Proteome of mouse 661W photoreceptor-derived cells across a hydrogen peroxide dose and time series

661W is an immortalised cell line derived from a mouse retinal tumour. It carries features of cone photoreceptors and is widely used to model photoreceptor injury. The cells were left untreated or exposed to hydrogen peroxide, a reactive oxygen species that imposes oxidative stress, either at 10 µM for 30 minutes or at 50 µM for 6 or 12 hours.

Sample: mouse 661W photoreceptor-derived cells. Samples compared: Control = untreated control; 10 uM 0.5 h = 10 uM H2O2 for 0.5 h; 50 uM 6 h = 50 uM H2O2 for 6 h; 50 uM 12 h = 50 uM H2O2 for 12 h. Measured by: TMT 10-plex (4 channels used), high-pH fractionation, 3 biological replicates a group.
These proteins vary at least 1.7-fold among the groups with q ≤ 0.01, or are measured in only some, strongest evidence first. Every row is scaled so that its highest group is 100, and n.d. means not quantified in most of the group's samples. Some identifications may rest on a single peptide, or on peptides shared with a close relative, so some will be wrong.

Gene	Control	10 uM 0.5 h	50 uM 6 h	50 uM 12 h
Fau	18	16	20	100
Ccn1	41	100	25	22
Pdcd4	100	50	24	22
Sparc	100	87	61	42
Pja1	100	68	33	38
Hmox1	49	50	100	67
Thbs1	95	100	68	55
Mt2	38	32	100	92
Chlsn	59	55	54	100
Fstl1	100	93	76	57
Lgmn	100	91	67	50
Fads2	95	100	63	50
Zfp36l2	45	66	100	69
C4b	55	79	96	100
Numbl	54	85	51	100
Pcnp	53	49	51	100
Sqstm1	53	59	100	96
Lix1l	100	96	78	58
Inmt	62	54	62	100
Q9CWU4	61	100	56	88

Heme oxygenase 1 and metallothionein-2 are classic oxidative-stress-inducible genes, and both are highest after 6 hours at 50 µM; sequestosome-1 (p62) rises at the same points. Secreted and matrix proteins such as SPARC and follistatin-related protein 1 decline steadily with stronger and longer exposure, and thrombospondin-1 falls at 50 µM. Pdcd4 is already lower after 30 minutes, while CCN1, an immediate-early gene product, is highest at that earliest point and falls below control later.